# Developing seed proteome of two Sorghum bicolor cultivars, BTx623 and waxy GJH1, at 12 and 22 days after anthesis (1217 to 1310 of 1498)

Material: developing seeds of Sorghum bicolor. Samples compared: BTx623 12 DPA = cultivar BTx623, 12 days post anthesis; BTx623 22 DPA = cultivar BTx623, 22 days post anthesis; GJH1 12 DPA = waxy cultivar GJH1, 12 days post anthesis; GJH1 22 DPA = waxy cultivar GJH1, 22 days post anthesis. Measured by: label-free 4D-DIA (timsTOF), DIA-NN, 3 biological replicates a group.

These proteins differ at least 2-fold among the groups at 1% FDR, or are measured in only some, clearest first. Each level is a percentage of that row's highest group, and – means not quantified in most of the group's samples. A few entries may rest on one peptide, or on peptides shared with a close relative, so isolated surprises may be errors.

{"gene name": "SORBI_3009G199200", "accession": "C5Z191", "description": "folate gamma-glutamyl hydrolase", "BTx623 12 DPA": 100, "BTx623 22 DPA": 83, "GJH1 12 DPA": 49, "GJH1 22 DPA": 96}
{"gene name": "SORBI_3004G122800", "accession": "A0A194YP88", "description": "Uncharacterized protein", "BTx623 12 DPA": 100, "BTx623 22 DPA": 39, "GJH1 12 DPA": 71, "GJH1 22 DPA": 61}
{"gene name": "SORBI_3004G153600", "accession": "C5XSK0", "description": "Exocyst subunit Exo70 family protein", "BTx623 12 DPA": 49, "BTx623 22 DPA": 74, "GJH1 12 DPA": 77, "GJH1 22 DPA": 100}
{"gene name": "SORBI_3001G201500", "accession": "C5WWE0", "description": "RNA helicase", "BTx623 12 DPA": 75, "BTx623 22 DPA": 100, "GJH1 12 DPA": 48, "GJH1 22 DPA": 38}
{"gene name": "SORBI_3003G203500", "accession": "A0A1B6Q4H1", "description": "Aldehyde dehydrogenase 1", "BTx623 12 DPA": 100, "BTx623 22 DPA": 75, "GJH1 12 DPA": 38, "GJH1 22 DPA": 46}
{"gene name": "SORBI_3002G050200", "accession": "C5XAF6", "description": "Protein FATTY ACID EXPORT 1, chloroplastic", "BTx623 12 DPA": 55, "BTx623 22 DPA": 50, "GJH1 12 DPA": 100, "GJH1 22 DPA": 89}
{"gene name": "SORBI_3001G371900", "accession": "A0A1B6QN96", "description": "Superoxide dismutase [Cu-Zn]", "BTx623 12 DPA": 43, "BTx623 22 DPA": 100, "GJH1 12 DPA": 76, "GJH1 22 DPA": 98}
{"gene name": "SORBI_3002G390900", "accession": "A0A1W0W7M5", "description": "Dipeptidylpeptidase IV N-terminal domain-containing protein", "BTx623 12 DPA": 53, "BTx623 22 DPA": 82, "GJH1 12 DPA": 48, "GJH1 22 DPA": 100}
{"gene name": "SORBI_3009G247100", "accession": "C5YWH3", "description": "Carboxypeptidase", "BTx623 12 DPA": 47, "BTx623 22 DPA": 73, "GJH1 12 DPA": 57, "GJH1 22 DPA": 100}
{"gene name": "SORBI_3009G193300", "accession": "C5Z0U7", "description": "mRNA decay factor PAT1 domain-containing protein", "BTx623 12 DPA": 100, "BTx623 22 DPA": 86, "GJH1 12 DPA": 75, "GJH1 22 DPA": 35}
{"gene name": "SORBI_3K041900", "accession": "A0A109NDA6", "description": "COP1-interacting protein 7", "BTx623 12 DPA": 100, "BTx623 22 DPA": 47, "GJH1 12 DPA": 55, "GJH1 22 DPA": 42}
{"gene name": "SORBI_3006G231266", "accession": "A0A1B6PN84", "description": "Uncharacterized protein", "BTx623 12 DPA": 100, "BTx623 22 DPA": 60, "GJH1 12 DPA": 60, "GJH1 22 DPA": 50}
{"gene name": "SORBI_3005G095900", "accession": "C5Y1K7", "description": "Protein kinase domain-containing protein", "BTx623 12 DPA": 100, "BTx623 22 DPA": 63, "GJH1 12 DPA": 38, "GJH1 22 DPA": 50}
{"gene name": "SORBI_3007G069000", "accession": "A0A1B6PG37", "description": "lactoylglutathione lyase", "BTx623 12 DPA": 44, "BTx623 22 DPA": 89, "GJH1 12 DPA": 65, "GJH1 22 DPA": 100}
{"gene name": "SORBI_3002G293100", "accession": "A0A1B6QE25", "description": "C2H2-type domain-containing protein", "BTx623 12 DPA": 100, "BTx623 22 DPA": 85, "GJH1 12 DPA": 61, "GJH1 22 DPA": 43}
{"gene name": "SORBI_3001G330600", "accession": "A0A1Z5S8T9", "description": "PRISE-like Rossmann-fold domain-containing protein", "BTx623 12 DPA": 100, "BTx623 22 DPA": 35, "GJH1 12 DPA": 98, "GJH1 22 DPA": 63}
{"gene name": "SORBI_3003G397500", "accession": "C5XFL0", "description": "Uncharacterized protein", "BTx623 12 DPA": 35, "BTx623 22 DPA": 100, "GJH1 12 DPA": "–", "GJH1 22 DPA": 81}
{"gene name": "SORBI_3001G396300", "accession": "C5WMH4", "description": "CP12 domain-containing protein", "BTx623 12 DPA": 100, "BTx623 22 DPA": 47, "GJH1 12 DPA": 35, "GJH1 22 DPA": "–"}
{"gene name": "SORBI_3002G239000", "accession": "A0A1B6QD56", "description": "Phytocyanin domain-containing protein", "BTx623 12 DPA": 100, "BTx623 22 DPA": 41, "GJH1 12 DPA": 86, "GJH1 22 DPA": "–"}
{"gene name": "SORBI_3002G175400", "accession": "C5XAI0", "description": "Delta8-sphingolipid desaturase", "BTx623 12 DPA": 100, "BTx623 22 DPA": 39, "GJH1 12 DPA": 82, "GJH1 22 DPA": "–"}
{"gene name": "SORBI_3004G142800", "accession": "C5Y171", "description": "Cysteine proteinase", "BTx623 12 DPA": 53, "BTx623 22 DPA": 70, "GJH1 12 DPA": 50, "GJH1 22 DPA": 100}
{"gene name": "SORBI_3008G139900", "accession": "A0A1B6PDK7", "description": "Uncharacterized protein", "BTx623 12 DPA": 100, "BTx623 22 DPA": 47, "GJH1 12 DPA": 95, "GJH1 22 DPA": "–"}
{"gene name": "SORBI_3002G161200", "accession": "C5X8Y6", "description": "Subtilisin-like protease", "BTx623 12 DPA": 100, "BTx623 22 DPA": 34, "GJH1 12 DPA": "–", "GJH1 22 DPA": "–"}
{"gene name": "SORBI_3001G305100", "accession": "A0A1B6QM07", "description": "Pectin acetylesterase", "BTx623 12 DPA": 71, "BTx623 22 DPA": 41, "GJH1 12 DPA": 76, "GJH1 22 DPA": 100}
{"gene name": "4B", "accession": "Q84YF3", "description": "Uncharacterized protein 4B", "BTx623 12 DPA": 49, "BTx623 22 DPA": 60, "GJH1 12 DPA": 87, "GJH1 22 DPA": 100}
{"gene name": "SORBI_3005G229000", "accession": "C5Y8K9", "description": "RRM domain-containing protein", "BTx623 12 DPA": 87, "BTx623 22 DPA": 100, "GJH1 12 DPA": 42, "GJH1 22 DPA": 61}
{"gene name": "SORBI_3005G064200", "accession": "C5Y675", "description": "Aspartic proteinase Asp1", "BTx623 12 DPA": 47, "BTx623 22 DPA": 67, "GJH1 12 DPA": 68, "GJH1 22 DPA": 100}
{"gene name": "SORBI_3001G011800", "accession": "C5WSW0", "description": "SAM domain-containing protein", "BTx623 12 DPA": 90, "BTx623 22 DPA": 100, "GJH1 12 DPA": 52, "GJH1 22 DPA": 49}
{"gene name": "SORBI_3001G188900", "accession": "C5WV84", "description": "DUF952 domain-containing protein", "BTx623 12 DPA": 46, "BTx623 22 DPA": 66, "GJH1 12 DPA": 89, "GJH1 22 DPA": 100}
{"gene name": "SORBI_3008G189500", "accession": "A0A1B6PEN8", "description": "Purple acid phosphatase", "BTx623 12 DPA": 100, "BTx623 22 DPA": 35, "GJH1 12 DPA": "–", "GJH1 22 DPA": "–"}
{"gene name": "SORBI_3002G314500", "accession": "A0A1B6QEG6", "description": "glucan endo-1,3-beta-D-glucosidase", "BTx623 12 DPA": 100, "BTx623 22 DPA": 92, "GJH1 12 DPA": 41, "GJH1 22 DPA": 87}
{"gene name": "SORBI_3010G029300", "accession": "C5Z3R8", "description": "Acid phosphatase", "BTx623 12 DPA": 53, "BTx623 22 DPA": 56, "GJH1 12 DPA": 34, "GJH1 22 DPA": 100}
{"gene name": "SORBI_3003G342200", "accession": "C5XNX8", "description": "NAD-dependent epimerase/dehydratase domain-containing protein", "BTx623 12 DPA": 65, "BTx623 22 DPA": 100, "GJH1 12 DPA": 40, "GJH1 22 DPA": "–"}
{"gene name": "SORBI_3004G291500", "accession": "C5Y1G2", "description": "Bifunctional inhibitor/plant lipid transfer protein/seed storage helical domain-containing protein", "BTx623 12 DPA": 100, "BTx623 22 DPA": 63, "GJH1 12 DPA": 38, "GJH1 22 DPA": "–"}
{"gene name": "SORBI_3010G030700", "accession": "C5Z3T0", "description": "NAD(+) diphosphatase", "BTx623 12 DPA": 50, "BTx623 22 DPA": 70, "GJH1 12 DPA": 90, "GJH1 22 DPA": 100}
{"gene name": "SORBI_3004G064900", "accession": "A0A194YN27", "description": "Uncharacterized protein", "BTx623 12 DPA": 49, "BTx623 22 DPA": 67, "GJH1 12 DPA": 69, "GJH1 22 DPA": 100}
{"gene name": "SORBI_3009G244900", "accession": "C5YWF1", "description": "Methyltransferase", "BTx623 12 DPA": 96, "BTx623 22 DPA": 73, "GJH1 12 DPA": 100, "GJH1 22 DPA": 43}
{"gene name": "SORBI_3001G004700", "accession": "C5WRX1", "description": "Uncharacterized protein", "BTx623 12 DPA": 42, "BTx623 22 DPA": 63, "GJH1 12 DPA": 64, "GJH1 22 DPA": 100}
{"gene name": "SORBI_3002G078600", "accession": "A0A1W0W2W0", "description": "Bifunctional inhibitor/plant lipid transfer protein/seed storage helical domain-containing protein", "BTx623 12 DPA": 81, "BTx623 22 DPA": 59, "GJH1 12 DPA": 40, "GJH1 22 DPA": 100}
{"gene name": "SORBI_3003G379800", "accession": "C5XEM0", "description": "RING-type E3 ubiquitin transferase", "BTx623 12 DPA": 100, "BTx623 22 DPA": 40, "GJH1 12 DPA": 49, "GJH1 22 DPA": 85}
{"gene name": "SORBI_3008G113000", "accession": "A0A1B6PD28", "description": "Purple acid phosphatase", "BTx623 12 DPA": 77, "BTx623 22 DPA": 95, "GJH1 12 DPA": 49, "GJH1 22 DPA": 100}
{"gene name": "SORBI_3006G086700", "accession": "A0A1B6PL06", "description": "RING-type E3 ubiquitin transferase", "BTx623 12 DPA": 100, "BTx623 22 DPA": 48, "GJH1 12 DPA": 57, "GJH1 22 DPA": "–"}
{"gene name": "SORBI_3001G277000", "accession": "C5WPY8", "description": "Peroxidase", "BTx623 12 DPA": 40, "BTx623 22 DPA": 44, "GJH1 12 DPA": 82, "GJH1 22 DPA": 100}
{"gene name": "SORBI_3004G105200", "accession": "A0A194YNW8", "description": "Peroxidase", "BTx623 12 DPA": 100, "BTx623 22 DPA": 48, "GJH1 12 DPA": 71, "GJH1 22 DPA": 61}
{"gene name": "SORBI_3009G007700", "accession": "C5YYD8", "description": "DUF6598 domain-containing protein", "BTx623 12 DPA": 100, "BTx623 22 DPA": 70, "GJH1 12 DPA": 40, "GJH1 22 DPA": 38}
{"gene name": "SORBI_3003G083300", "accession": "C5XQT4", "description": "aldehyde oxygenase (deformylating)", "BTx623 12 DPA": 92, "BTx623 22 DPA": 53, "GJH1 12 DPA": 100, "GJH1 22 DPA": 44}
{"gene name": "SORBI_3010G001900", "accession": "A0A194YGJ4", "description": "Acyl-coenzyme A oxidase", "BTx623 12 DPA": 100, "BTx623 22 DPA": 45, "GJH1 12 DPA": 92, "GJH1 22 DPA": 75}
{"gene name": "SORBI_3007G116950", "accession": "A0A1Z5R9C3", "description": "peptidylprolyl isomerase", "BTx623 12 DPA": 100, "BTx623 22 DPA": 67, "GJH1 12 DPA": 54, "GJH1 22 DPA": 43}
{"gene name": "SORBI_3003G260000", "accession": "C5XGS9", "description": "Uncharacterized protein", "BTx623 12 DPA": 71, "BTx623 22 DPA": 100, "GJH1 12 DPA": 47, "GJH1 22 DPA": 77}
{"gene name": "SORBI_3009G098100", "accession": "C5YW53", "description": "RuBisCO large subunit-binding protein subunit alpha, chloroplastic", "BTx623 12 DPA": 77, "BTx623 22 DPA": 45, "GJH1 12 DPA": 100, "GJH1 22 DPA": 76}
{"gene name": "SORBI_3007G197600", "accession": "A0A1Z5RAX1", "description": "Uncharacterized protein", "BTx623 12 DPA": 100, "BTx623 22 DPA": 74, "GJH1 12 DPA": 69, "GJH1 22 DPA": 46}
{"gene name": "SORBI_3004G234200", "accession": "A0A194YSD6", "description": "peptidylprolyl isomerase", "BTx623 12 DPA": 100, "BTx623 22 DPA": "–", "GJH1 12 DPA": 71, "GJH1 22 DPA": 36}
{"gene name": "SORBI_3001G215300", "accession": "A0A1Z5S7A2", "description": "Aminotransferase class I/classII large domain-containing protein", "BTx623 12 DPA": 35, "BTx623 22 DPA": "–", "GJH1 12 DPA": 100, "GJH1 22 DPA": 64}
{"gene name": "SORBI_3004G026200", "accession": "C5XTR2", "description": "Uncharacterized protein", "BTx623 12 DPA": 35, "BTx623 22 DPA": 84, "GJH1 12 DPA": 100, "GJH1 22 DPA": 77}
{"gene name": "SORBI_3004G180500", "accession": "A0A194YQC6", "description": "NADH:flavin oxidoreductase/NADH oxidase N-terminal domain-containing protein", "BTx623 12 DPA": 41, "BTx623 22 DPA": 78, "GJH1 12 DPA": 91, "GJH1 22 DPA": 100}
{"gene name": "SORBI_3002G300600", "accession": "C5X8I1", "description": "Thioredoxin domain-containing protein", "BTx623 12 DPA": 100, "BTx623 22 DPA": 56, "GJH1 12 DPA": 71, "GJH1 22 DPA": 37}
{"gene name": "SORBI_3009G123900", "accession": "C5YXG6", "description": "Ribosomal protein", "BTx623 12 DPA": 100, "BTx623 22 DPA": 63, "GJH1 12 DPA": 80, "GJH1 22 DPA": 46}
{"gene name": "SORBI_3001G231500", "accession": "C5WZI5", "description": "Ubiquitin-like domain-containing protein", "BTx623 12 DPA": 67, "BTx623 22 DPA": 41, "GJH1 12 DPA": 100, "GJH1 22 DPA": 87}
{"gene name": "SORBI_3007G035700", "accession": "C5YN29", "description": "NADH:ubiquinone reductase (non-electrogenic)", "BTx623 12 DPA": 58, "BTx623 22 DPA": 75, "GJH1 12 DPA": 49, "GJH1 22 DPA": 100}
{"gene name": "SORBI_3005G089000", "accession": "C5Y862", "description": "Alpha/beta hydrolase fold-3 domain-containing protein", "BTx623 12 DPA": 100, "BTx623 22 DPA": 47, "GJH1 12 DPA": 99, "GJH1 22 DPA": 60}
{"gene name": "SORBI_3005G101900", "accession": "C5Y1V4", "description": "O-methyltransferase domain-containing protein", "BTx623 12 DPA": 100, "BTx623 22 DPA": 46, "GJH1 12 DPA": "–", "GJH1 22 DPA": "–"}
{"gene name": "SORBI_3007G029100", "accession": "C5YMX3", "description": "N-acetyl-D-glucosamine kinase", "BTx623 12 DPA": 100, "BTx623 22 DPA": 86, "GJH1 12 DPA": 47, "GJH1 22 DPA": 45}
{"gene name": "SORBI_3003G023000", "accession": "C5XL49", "description": "RRM domain-containing protein", "BTx623 12 DPA": 100, "BTx623 22 DPA": 44, "GJH1 12 DPA": 83, "GJH1 22 DPA": 89}
{"gene name": "SORBI_3006G155700", "accession": "A0A1Z5REI5", "description": "ABC transporter domain-containing protein", "BTx623 12 DPA": 100, "BTx623 22 DPA": 71, "GJH1 12 DPA": 73, "GJH1 22 DPA": 43}
{"gene name": "SORBI_3006G136800", "accession": "C5YBJ0", "description": "Uncharacterized protein", "BTx623 12 DPA": 37, "BTx623 22 DPA": 64, "GJH1 12 DPA": 67, "GJH1 22 DPA": 100}
{"gene name": "SORBI_3009G182000", "accession": "C5Z0A3", "description": "Cysteine proteinase inhibitor", "BTx623 12 DPA": 100, "BTx623 22 DPA": 68, "GJH1 12 DPA": 43, "GJH1 22 DPA": 38}
{"gene name": "SORBI_3009G114400", "accession": "C5YWW5", "description": "Nucleolar protein 16", "BTx623 12 DPA": 42, "BTx623 22 DPA": 43, "GJH1 12 DPA": 100, "GJH1 22 DPA": 77}
{"gene name": "SORBI_3002G306400", "accession": "A0A1B6QEA4", "description": "RanBP2-type domain-containing protein", "BTx623 12 DPA": 75, "BTx623 22 DPA": 100, "GJH1 12 DPA": 49, "GJH1 22 DPA": 57}
{"gene name": "SORBI_3007G100600", "accession": "C5YK12", "description": "Phytocyanin domain-containing protein", "BTx623 12 DPA": 100, "BTx623 22 DPA": 45, "GJH1 12 DPA": 70, "GJH1 22 DPA": 60}
{"gene name": "SORBI_3008G118800", "accession": "C5YPE7", "description": "Uncharacterized protein", "BTx623 12 DPA": 100, "BTx623 22 DPA": 64, "GJH1 12 DPA": 92, "GJH1 22 DPA": 45}
{"gene name": "SORBI_3005G144500", "accession": "A0A1Z5RIK5", "description": "Glycosyltransferase 6", "BTx623 12 DPA": 42, "BTx623 22 DPA": "–", "GJH1 12 DPA": 100, "GJH1 22 DPA": 80}
{"gene name": "SORBI_3004G191000", "accession": "C5XVQ6", "description": "Glycosyltransferase", "BTx623 12 DPA": 40, "BTx623 22 DPA": "–", "GJH1 12 DPA": "–", "GJH1 22 DPA": 100}
{"gene name": "SORBI_3004G188000", "accession": "A0A194YQQ1", "description": "Histone H3", "BTx623 12 DPA": 79, "BTx623 22 DPA": 100, "GJH1 12 DPA": 41, "GJH1 22 DPA": 65}
{"gene name": "SORBI_3010G089500", "accession": "C5Z6Y9", "description": "Annexin", "BTx623 12 DPA": 49, "BTx623 22 DPA": 66, "GJH1 12 DPA": 85, "GJH1 22 DPA": 100}
{"gene name": "SORBI_3010G022900", "accession": "A0A194YGY0", "description": "Uncharacterized protein", "BTx623 12 DPA": 94, "BTx623 22 DPA": 48, "GJH1 12 DPA": 100, "GJH1 22 DPA": 74}
{"gene name": "SORBI_3007G039700", "accession": "C5YGT0", "description": "Uncharacterized protein", "BTx623 12 DPA": 82, "BTx623 22 DPA": 42, "GJH1 12 DPA": 86, "GJH1 22 DPA": 100}
{"gene name": "SORBI_3002G412800", "accession": "C5X4Y7", "description": "Stress-related protein", "BTx623 12 DPA": 49, "BTx623 22 DPA": 56, "GJH1 12 DPA": 100, "GJH1 22 DPA": 69}
{"gene name": "SORBI_3006G206200", "accession": "C5YFI3", "description": "Uncharacterized protein", "BTx623 12 DPA": 100, "BTx623 22 DPA": 37, "GJH1 12 DPA": 87, "GJH1 22 DPA": 64}
{"gene name": "SORBI_3007G203700", "accession": "C5YIL0", "description": "Association with the SNF1 complex (ASC) domain-containing protein", "BTx623 12 DPA": 49, "BTx623 22 DPA": 100, "GJH1 12 DPA": 38, "GJH1 22 DPA": 61}
{"gene name": "SORBI_3001G056601", "accession": "A0A1Z5S4F7", "description": "tryptophan synthase", "BTx623 12 DPA": 46, "BTx623 22 DPA": 44, "GJH1 12 DPA": 100, "GJH1 22 DPA": 78}
{"gene name": "SORBI_3003G388251", "accession": "A0A1W0W0Z8", "description": "Uncharacterized protein", "BTx623 12 DPA": 47, "BTx623 22 DPA": 73, "GJH1 12 DPA": 74, "GJH1 22 DPA": 100}
{"gene name": "SORBI_3004G019600", "accession": "C5XT16", "description": "Histone deacetylase complex subunit SAP18", "BTx623 12 DPA": 90, "BTx623 22 DPA": 100, "GJH1 12 DPA": 44, "GJH1 22 DPA": 67}
{"gene name": "SORBI_3004G333700", "accession": "C5XV26", "description": "EF-hand domain-containing protein", "BTx623 12 DPA": 39, "BTx623 22 DPA": 100, "GJH1 12 DPA": 53, "GJH1 22 DPA": 85}
{"gene name": "SORBI_3010G241100", "accession": "C5Z8P0", "description": "Thaumatin-like protein", "BTx623 12 DPA": 57, "BTx623 22 DPA": 47, "GJH1 12 DPA": 100, "GJH1 22 DPA": 89}
{"gene name": "SORBI_3010G061800", "accession": "A0A1W0VRS0", "description": "Uncharacterized protein", "BTx623 12 DPA": 48, "BTx623 22 DPA": 56, "GJH1 12 DPA": 100, "GJH1 22 DPA": 96}
{"gene name": "SORBI_3003G367300", "accession": "C5XQM4", "description": "Actin-1", "BTx623 12 DPA": 47, "BTx623 22 DPA": 82, "GJH1 12 DPA": 67, "GJH1 22 DPA": 100}
{"gene name": "SORBI_3002G197000", "accession": "C5XC63", "description": "Cytokinin hydroxylase", "BTx623 12 DPA": 100, "BTx623 22 DPA": 37, "GJH1 12 DPA": "–", "GJH1 22 DPA": 69}
{"gene name": "SORBI_3010G260200", "accession": "A0A1W0VUZ0", "description": "Uncharacterized protein", "BTx623 12 DPA": 100, "BTx623 22 DPA": 81, "GJH1 12 DPA": 62, "GJH1 22 DPA": 38}
{"gene name": "SORBI_3004G060900", "accession": "C5XW81", "description": "Protein kinase domain-containing protein", "BTx623 12 DPA": 100, "BTx623 22 DPA": 80, "GJH1 12 DPA": 90, "GJH1 22 DPA": 48}
{"gene name": "SORBI_3004G053700", "accession": "C5XVJ3", "description": "4-hydroxyphenylpyruvate dioxygenase", "BTx623 12 DPA": 100, "BTx623 22 DPA": 70, "GJH1 12 DPA": 74, "GJH1 22 DPA": 42}
{"gene name": "SORBI_3009G025400", "accession": "A0A1Z5R0I7", "description": "Uncharacterized protein", "BTx623 12 DPA": 59, "BTx623 22 DPA": 43, "GJH1 12 DPA": 100, "GJH1 22 DPA": "–"}
{"gene name": "SORBI_3007G207500", "accession": "A0A1B6PJ58", "description": "Uncharacterized protein", "BTx623 12 DPA": 48, "BTx623 22 DPA": 51, "GJH1 12 DPA": 100, "GJH1 22 DPA": 83}
{"gene name": "SORBI_3008G116100", "accession": "A0A1B6PDJ7", "description": "shikimate dehydrogenase (NADP(+))", "BTx623 12 DPA": 61, "BTx623 22 DPA": 100, "GJH1 12 DPA": 44, "GJH1 22 DPA": 67}
{"gene name": "SORBI_3007G166200", "accession": "A0A1B6PI58", "description": "malate dehydrogenase (NADP(+))", "BTx623 12 DPA": 100, "BTx623 22 DPA": 44, "GJH1 12 DPA": 52, "GJH1 22 DPA": 40}